## Culture supernatant proteome of Staphylococcus aureus USA300 LAC at 3, 6 and 16 hours of growth in TSB (1 to 222 of 445)

Proteins released into the medium by S. aureus USA300 LAC grown in tryptic soy broth were collected at 3, 6 and 16 hours, after the bacterial cells were removed. Many S. aureus exoproteins, such as toxins and proteases, are switched on by the agr quorum-sensing system as cell density rises. Supernatants also pick up cytoplasmic proteins from cells that lyse.

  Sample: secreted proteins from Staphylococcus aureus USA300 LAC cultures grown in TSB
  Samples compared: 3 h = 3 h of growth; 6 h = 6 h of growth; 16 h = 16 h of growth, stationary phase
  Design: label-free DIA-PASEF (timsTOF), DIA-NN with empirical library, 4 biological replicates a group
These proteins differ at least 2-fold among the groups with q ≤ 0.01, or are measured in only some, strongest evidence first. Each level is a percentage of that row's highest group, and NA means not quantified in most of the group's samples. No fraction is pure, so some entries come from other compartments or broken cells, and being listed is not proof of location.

Gene,Accession,Protein name,3 h,6 h,16 h
lip,A0A0H2XG41,triacylglycerol lipase,5,100,59
SAUSA300_1932,A0A0H2XK44,Conserved hypothetical phage protein,100,18,3
SAUSA300_1716,A0A0H2XIT6,FAD-dependent urate hydroxylase HpyO/Asp monooxygenase CreE-like FAD/NAD(P)-binding domain-containing protein,100,27,5
splC,Q2FFT1,Serine protease SplC,5,78,100
SAUSA300_0681,A0A0H2XEE5,Uncharacterized protein,100,47,6
rplY,Q2FJE0,Large ribosomal subunit protein bL25,100,84,4
splA,Q2FFS9,Serine protease SplA,6,100,51
sbi,Q2FE79,Immunoglobulin-binding protein Sbi,100,67,10
gltA,A0A0H2XGL1,Citrate synthase,7,9,100
ssaA,A0A0H2XEL7,Secretory antigen SsaA,100,72,9
SAUSA300_2125,A0A0H2XGU4,Iron-sulfur cluster carrier protein,100,10,7
SAUSA300_1968,A0A0H2XIZ5,Putative phage transcriptional regulator,100,86,8
SAUSA300_2132,Q2FEV9,UPF0457 protein SAUSA300_2132,9,19,100
SAUSA300_0408,A0A0H2XJZ9,Putative surface protein,100,67,8
SAUSA300_0807,A0A0H2XH41,Pathogenicity island protein,100,16,11
SAUSA300_1960,A0A0H2XGX3,Putative phage-related DNA recombination protein,100,50,10
splB,Q2FFT0,Serine protease SplB,10,100,61
SAUSA300_1938,A0A0H2XEL4,"Phi77 ORF006-like protein, putative capsid protein",100,64,11
splE,Q2FFT3,Serine protease SplE,13,100,7
hlgA,A0A0H2XIG9,Gamma-hemolysin component A,8,100,40
SAUSA300_1285,A0A0H2XGG6,"ABC transporter, ATP-binding protein",100,17,11
SAUSA300_0916,Q2FI62,Putative phosphoesterase SAUSA300_0916,10,16,100
fnbB,A0A0H2XKG3,Fibronectin-binding protein B,100,95,11
SAUSA300_0912,A0A0H2XIJ1,Enoyl-[acyl-carrier-protein] reductase [NADPH],100,19,12
SAUSA300_0385,A0A0H2XJ55,General stress protein 17M-like domain-containing protein,11,17,100
rocD,A0A0H2XIK4,Ornithine aminotransferase,10,15,100
rpoB,Q2FJ98,DNA-directed RNA polymerase subunit beta,100,42,13
pyrH,Q2FHI0,Uridylate kinase,100,11,17
SAUSA300_0844,Q2FID4,Type II NADH:quinone oxidoreductase,100,34,11
SAUSA300_2315,Q2FEC8,Uncharacterized lipoprotein SAUSA300_2315,6,21,100
typA,A0A0H2XFL9,Large ribosomal subunit assembly factor BipA,100,28,13
SAUSA300_1961,A0A0H2XI78,PhiPVL ORF41-like protein,100,10,NA
SAUSA300_1934,A0A0H2XDH5,"Phi77 ORF020-like protein, phage major tail protein",100,65,11
SAUSA300_2148,A0A0H2XJ93,Alpha/beta hydrolase,15,28,100
SAUSA300_0100,Q2FKG1,Uncharacterized lipoprotein SAUSA300_0100,57,100,9
hlgB,A0A0H2XH48,Gamma-hemolysin component B,21,100,4
ychF,A0A0H2XG28,Ribosome-binding ATPase YchF,100,14,23
hsdR,A0A0H2XKA8,Type I restriction enzyme endonuclease subunit,7,NA,100
fnbA,Q2FE03,Fibronectin-binding protein A,100,92,15
atpA,Q2FF22,ATP synthase subunit alpha,100,52,13
hysA,A0A0H2XIY1,Hyaluronate lyase,100,74,12
SAUSA300_1031,A0A0H2XI86,Heme ABC transporter permease,100,75,8
SAUSA300_1119,Q2FHL2,Uncharacterized protein SAUSA300_1119,100,31,14
plc,A0A0H2XK15,1-phosphatidylinositol phosphodiesterase,14,100,49
gpmA,Q2FE81,"2,3-bisphosphoglycerate-dependent phosphoglycerate mutase",13,36,100
gudB,A0A0H2XHC2,Glutamate dehydrogenase,15,23,100
argR,Q2FGL3,Arginine repressor,29,13,100
SAUSA300_1058,A0A0H2XEW5,Alpha-hemolysin,15,100,46
SAUSA300_0636,A0A0H2XGF3,"Dihydroxyacetone kinase, DhaK subunit",10,24,100
SAUSA300_1698,A0A0H2XFG6,YtxH domain-containing protein,15,24,100
SAUSA300_0775,A0A0H2XGA3,Extracellular matrix and plasma binding protein,100,62,10
ndk,Q2FGX3,Nucleoside diphosphate kinase,13,28,100
yajC,A0A0H2XGP1,"Preprotein translocase, YajC subunit",100,13,28
xpt,Q2FJM8,Xanthine phosphoribosyltransferase,100,35,16
SAUSA300_2144,A0A0H2XI39,Alkaline shock response membrane anchor protein AmaP,12,16,100
aur,A0A0H2XDQ5,Neutral metalloproteinase,50,100,11
SAUSA300_0618,A0A0H2XI48,"ABC transporter, substrate-binding protein",14,100,66
SAUSA300_0101,Q2FKG0,Uncharacterized lipoprotein SAUSA300_0101,51,100,9
SAUSA300_0177,A0A0H2XHB0,Acyl-CoA dehydrogenase,100,26,16
hutG,Q2FEG2,Formimidoylglutamase,10,28,100
aldA,Q2FK94,Putative aldehyde dehydrogenase AldA,13,25,100
SAUSA300_0129,A0A0H2XIT3,Diacetyl reductase [(S)-acetoin forming],15,21,100
SAUSA300_2085,A0A0H2XH96,DUF2750 domain-containing protein,100,11,NA
SAUSA300_0816,Q2FIG2,UPF0337 protein SAUSA300_0816,16,14,100
lukE,A0A0H2XJW6,Leukotoxin LukE,28,100,10
SAUSA300_0786,Q2FIJ2,Organic hydroperoxide resistance protein-like,12,24,100
SAUSA300_1976,A0A0H2XKA6,Probable succinyl-diaminopimelate desuccinylase,10,100,57
rocF,A0A0H2XH65,Arginase,18,16,100
splF,Q2FFT4,Serine protease SplF,6,100,56
lytM,A0A0H2XF37,Glycyl-glycine endopeptidase LytM,100,69,16
SAUSA300_2482,A0A0H2XH59,Uncharacterized protein,100,77,12
sraP,Q2FDK5,Serine-rich adhesin for platelets,43,100,13
SAUSA300_0638,A0A0H2XIP0,phosphoenolpyruvate--glycerone phosphotransferase,9,20,100
SAUSA300_0777,A0A0H2XII8,Cold shock protein CspA,100,11,5
SAUSA300_2275,A0A0H2XK08,"Oxidoreductase, short chain dehydrogenase/reductase family",21,16,100
SAUSA300_1942,A0A0H2XFF9,Conserved hypothetical phage protein,93,100,17
SAUSA300_0277,A0A0H2XFX2,Putative staphyloxanthin biosynthesis protein,56,100,13
pdhB,A0A0H2XFH8,Pyruvate dehydrogenase E1 component subunit beta,100,91,18
sceD,Q2FF31,Probable transglycosylase SceD,100,56,13
SAUSA300_1937,A0A0H2XHS0,Phi77 ORF045-like protein,100,66,18
coa,A0A0H2XHP9,Staphylocoagulase,100,54,19
ebpS,Q2FGW1,Elastin-binding protein EbpS,19,28,100
SAUSA300_1856,A0A0H2XHR8,DJ-1/PfpI domain-containing protein,13,22,100
folD,Q2FI15,Bifunctional protein FolD,19,36,100
SAUSA300_1904,A0A0H2XG38,Uncharacterized protein,47,12,100
SAUSA300_0769,A0A0H2XHH4,Putative lipoprotein,64,100,14
floA,Q2FGF0,Flotillin-like protein FloA,100,19,24
SAUSA300_1759,A0A0H2XJY4,DUF4888 domain-containing protein,14,100,86
clpL,Q2FDV8,ATP-dependent Clp protease ATP-binding subunit ClpL,20,25,100
seq,A0A0H2XFV8,Staphylococcal enterotoxin Q,54,100,8
mecA,A0A0H2XHY4,Penicillin-binding protein 2,70,100,21
splD,Q2FFT2,Serine protease SplD,18,100,70
proS,Q2FHH5,Proline--tRNA ligase,100,26,18
SAUSA300_0822,Q2FIF6,Iron-sulfur cluster assembly SufBD family protein SAUSA300_0822,100,75,16
sufD,A0A0H2XGY0,FeS assembly protein SufD,100,70,21
SAUSA300_0205,Q2FK59,Uncharacterized protein SAUSA300_0205,13,100,29
SAUSA300_1797,A0A0H2XKH0,Uncharacterized protein,100,82,14
thiM,Q2FF34,Hydroxyethylthiazole kinase,8,33,100
SAUSA300_1966,A0A0H2XFK3,"Phi77 ORF014-like protein, phage anti-repressor protein",100,36,19
clpX,Q2FG62,ATP-dependent Clp protease ATP-binding subunit ClpX,100,23,24
fhs,Q2FG06,Formate--tetrahydrofolate ligase,21,37,100
SAUSA300_0982,A0A0H2XEX3,DUF697 domain-containing protein,22,37,100
psmA4,P0C817,Phenol-soluble modulin alpha 4 peptide,15,57,100
pckA,Q2FFV5,Phosphoenolpyruvate carboxykinase (ATP),12,32,100
pdp,Q2FEZ3,Pyrimidine-nucleoside phosphorylase,38,16,100
SAUSA300_2460,A0A0H2XEP7,Acetyltransferase family protein,18,25,100
dnaN,A0A0H2XHU3,Beta sliding clamp,100,42,16
opuCc,A0A0H2XIQ0,Glycine betaine/carnitine/choline ABC transporter,20,88,100
cdr,Q2FIA5,Coenzyme A disulfide reductase,100,80,10
SAUSA300_0172,A0A0H2XGJ8,Uncharacterized protein,16,24,100
SAUSA300_0716,A0A0H2XES4,Ribonucleoside-diphosphate reductase,100,17,31
SAUSA300_1974,Q2FFA3,Uncharacterized leukocidin-like protein 1,18,100,44
SAUSA300_0401,A0A0H2XIH5,Exotoxin,100,92,21
hlgC,A0A0H2XFL0,Gamma-hemolysin component C,27,100,19
scdA,Q2FK11,Iron-sulfur cluster repair protein ScdA,21,40,100
purC,Q2FI12,Phosphoribosylaminoimidazole-succinocarboxamide synthase,25,37,100
lukD,A0A0H2XFN4,Leukotoxin LukD,37,100,13
ftsL,A0A0H2XH39,Cell division protein FtsL,16,67,100
SAUSA300_1491,A0A0H2XHB5,Proline dipeptidase,69,100,9
SAUSA300_2518,Q2FDS6,Uncharacterized hydrolase SAUSA300_2518,21,24,100
rpoA,Q2FER5,DNA-directed RNA polymerase subunit alpha,100,38,17
SAUSA300_1787,A0A0H2XH57,HIT family protein,23,28,100
lysS,Q2FJC3,Lysine--tRNA ligase,100,14,29
SAUSA300_2097,A0A0H2XJE5,NAD(P)-binding domain-containing protein,23,39,100
murC,Q2FFZ8,UDP-N-acetylmuramate--L-alanine ligase,100,25,21
SAUSA300_0812,A0A0H2XJ51,Phage capsid protein,100,100,27
sek,A0A0H2XJE8,Staphylococcal enterotoxin K,63,100,13
sdrE,Q2FJ77,Serine-aspartate repeat-containing protein E,75,100,23
carB,Q2FHN5,Carbamoyl phosphate synthase large chain,100,38,20
SAUSA300_1788,A0A0H2XJW7,YtxH domain-containing protein,38,18,100
rplM,Q2FES1,Large ribosomal subunit protein uL13,100,42,20
pyrG,Q2FF01,CTP synthase,100,20,29
asnS,Q2FGY6,Asparagine--tRNA ligase,100,53,16
purQ,Q2FI10,Phosphoribosylformylglycinamidine synthase subunit PurQ,25,69,100
isdH,Q2FG07,Iron-regulated surface determinant protein H,68,100,23
SAUSA300_2436,A0A0H2XJV9,Putative cell wall surface anchor family protein,100,85,26
SAUSA300_1909,A0A0H2XEY2,Thioredoxin family protein,25,34,100
rpsG,Q2FJ94,Small ribosomal subunit protein uS7,26,40,100
SAUSA300_0717,A0A0H2XI26,ribonucleoside-diphosphate reductase,99,100,22
SAUSA300_1236,A0A0H2XEI1,CAP domain-containing protein,47,100,17
glpQ,A0A0H2XHP4,Glycerophosphoryl diester phosphodiesterase,24,100,72
SAUSA300_2503,A0A0H2XHF6,Secretory antigen SsaA,100,24,NA
SAUSA300_0995,A0A0H2XJG3,Dihydrolipoamide acetyltransferase component of pyruvate dehydrogenase complex,100,68,22
SAUSA300_1440,A0A0H2XET3,Uncharacterized protein,49,100,24
SAUSA300_0231,A0A0H2XGI8,"ABC transporter, substrate-binding protein",38,100,29
lukF-PV,A0A0H2XFK0,"Panton-Valentine leukocidin, LukF-PV",34,100,17
SAUSA300_2358,A0A0H2XGB6,"ABC transporter, permease protein",100,20,35
SAUSA300_1975,Q2FFA2,Uncharacterized leukocidin-like protein 2,21,100,51
SAUSA300_1890,A0A0H2XEH7,Staphopain A,47,100,28
SAUSA300_1240,A0A0H2XFT2,UPF0154 protein SAUSA300_1240,55,23,100
ftsZ,A0A0H2XK58,Cell division protein FtsZ,100,31,31
hemL2,Q2FFN1,"Glutamate-1-semialdehyde 2,1-aminomutase 2",48,19,100
recA,A0A0H2XFW9,Protein RecA,100,36,27
pbp3,A0A0H2XJ39,Penicillin-binding protein 3,30,100,42
udk,Q2FGB5,Uridine kinase,100,26,37
SAUSA300_2112,A0A0H2XE09,YbbR-like domain-containing protein,27,51,100
SAUSA300_2422,Q2FE21,Uncharacterized oxidoreductase SAUSA300_2422,33,22,100
fusA,Q2FJ93,Elongation factor G,100,41,24
SAUSA300_1070,A0A0H2XHJ3,"Acetyltransferase, GNAT family",25,30,100
hutI,Q2FEG6,Imidazolonepropionase,25,23,100
scrB,A0A0H2XJW3,Sucrose-6-phosphate hydrolase,100,23,34
pheT,Q2FHU2,Phenylalanine--tRNA ligase beta subunit,78,100,25
SAUSA300_1516,A0A0H2XGM6,"ABC transporter, ATP-binding protein",15,100,NA
SAUSA300_0655,Q2FIX0,Probable transcriptional regulatory protein SAUSA300_0655,69,28,100
tetR,A0A0H2XEA4,Biofilm operon icaADBC HTH-type negative transcriptional regulator IcaR,49,25,100
ctpA,A0A0H2XGW3,Probable CtpA-like serine protease,31,96,100
SAUSA300_1793,A0A0H2XFI3,Calcineurin-like phosphoesterase domain-containing protein,100,20,32
metK,Q2FFV6,S-adenosylmethionine synthase,100,53,27
SAUSA300_1740,A0A0H2XGK8,DUF4352 domain-containing protein,27,55,100
gyrA,Q2FKQ0,DNA gyrase subunit A,100,23,42
sdrC,Q2FJ79,Serine-aspartate repeat-containing protein C,59,100,27
SAUSA300_2578,A0A0H2XF74,Putative phage infection protein,100,77,33
spoVG,Q2FJE4,Putative septation protein SpoVG,31,41,100
rpmF,Q2FHV3,Large ribosomal subunit protein bL32,24,33,100
mreC,A0A0H2XG99,Cell shape-determining protein MreC,26,100,86
SAUSA300_1691,A0A0H2XJ82,Glutamyl-aminopeptidase,32,35,100
SAUSA300_0251,A0A0H2XIC9,Putative teichoic acid biosynthesis protein,100,50,24
SAUSA300_0274,A0A0H2XDX3,Uncharacterized protein,100,79,31
trmFO,Q2FHI7,Methylenetetrahydrofolate--tRNA-(uracil-5-)-methyltransferase TrmFO,100,57,25
SAUSA300_1808,A0A0H2XH31,"Amino acid ABC transporter, permease/substrate-binding protein",100,74,23
modA,A0A0H2XGY9,"Molybdenum ABC transporter, molybdenum-binding protein ModA",33,100,97
SAUSA300_1739,A0A0H2XGM5,Excalibur calcium-binding domain-containing protein,24,100,90
SAUSA300_1978,A0A0H2XGM1,Ferric hydroxamate receptor,25,100,25
isaA,Q2FDT8,Probable transglycosylase IsaA,77,100,29
deoC,A0A0H2XFP3,Deoxyribose-phosphate aldolase,37,34,100
pgcA,Q2FE11,Phosphoglucomutase,30,46,100
SAUSA300_2418,A0A0H2XGT6,Carboxymuconolactone decarboxylase-like domain-containing protein,27,40,100
murD,Q2FHQ4,UDP-N-acetylmuramoylalanine--D-glutamate ligase,100,25,22
rpsS,Q2FEP3,Small ribosomal subunit protein uS19,100,16,24
SAUSA300_0880,A0A0H2XHR1,L-threonylcarbamoyladenylate synthase,NA,19,100
SAUSA300_0841,A0A0H2XK09,Type II NADH:quinone oxidoreductase,43,29,100
rpoC,Q2FJ97,DNA-directed RNA polymerase subunit beta',100,47,18
cspA,Q2FH36,Cold shock protein CspA,100,25,13
SAUSA300_2403,A0A0H2XG58,Putative lipoprotein,27,34,100
lytN,A0A0H2XJK7,Probable cell wall hydrolase LytN,90,100,33
trxB,A0A0H2XHQ2,Thioredoxin reductase,91,100,23
ddl,Q2FF43,D-alanine--D-alanine ligase,100,40,29
SAUSA300_1684,A0A0H2XJG9,Maebl,14,21,100
ftsA,A0A0H2XHQ1,Cell division protein FtsA,100,35,31
oppA,A0A0H2XIJ5,"Oligopeptide ABC transporter, substrate-binding protein",39,100,31
isaB,Q2FDM1,Immunodominant staphylococcal antigen B,22,100,28
SAUSA300_1258,A0A0H2XGH6,Tautomerase,25,38,100
SAUSA300_0535,A0A0H2XJW8,Putative pyridoxal phosphate-dependent acyltransferase,30,39,100
spxA,A0A0H2XFF6,Global transcriptional regulator Spx,29,37,100
SAUSA300_1059,A0A0H2XFZ2,Putative exotoxin 1,57,100,26
pnp,Q2FHG4,Polyribonucleotide nucleotidyltransferase,94,100,22
lyrA,Q2FEG1,Lysostaphin resistance protein A,100,19,NA
SAUSA300_1067,A0A0H2XHZ7,Antibacterial protein,24,100,60
glyQS,Q2FGF8,Glycine--tRNA ligase,100,28,72
SAUSA300_0773,A0A0H2XEN7,Putative staphylocoagulase,100,71,31
SAUSA300_1652,A0A0H2XFW2,UspA domain-containing protein,24,51,100
accB,A0A0H2XGF5,Biotin carboxyl carrier protein of acetyl-CoA carboxylase,100,27,76
SAUSA300_1020,A0A0H2XFL4,Glycerophosphoryl diester phosphodiesterase family protein,100,NA,20
SAUSA300_0485,A0A0H2XFQ2,Cell-division initiation protein,28,64,100
lpdA,A0A0H2XIQ2,Dihydrolipoyl dehydrogenase,86,100,20
psmA1,P0C7Y0,Phenol-soluble modulin alpha 1 peptide,24,100,88
ureE,Q2FEK2,Urease accessory protein UreE,33,61,100
SAUSA300_0023,A0A0H2XER1,YycI protein,44,100,31
rocA,Q2FDV3,1-pyrroline-5-carboxylate dehydrogenase,21,61,100
fmtB,A0A0H2XHS1,Truncated FmtB protein,100,88,36
ligA,Q2FFJ1,DNA ligase,100,79,32
SAUSA300_1464,A0A0H2XG76,Dihydrolipoamide acetyltransferase component of pyruvate dehydrogenase complex,100,38,29

Many cytoplasmic proteins peak in the 3-hour supernatant, among them ribosomal protein bL25, RNA polymerase subunits RpoA and RpoB, and uridylate kinase, as do several prophage proteins. This suggests that early supernatants are strongly shaped by lysis or prophage activity and not by secretion alone. The Spl serine proteases SplA, SplB and SplE, lipase and gamma-hemolysin component A reach their highest levels at 6 hours.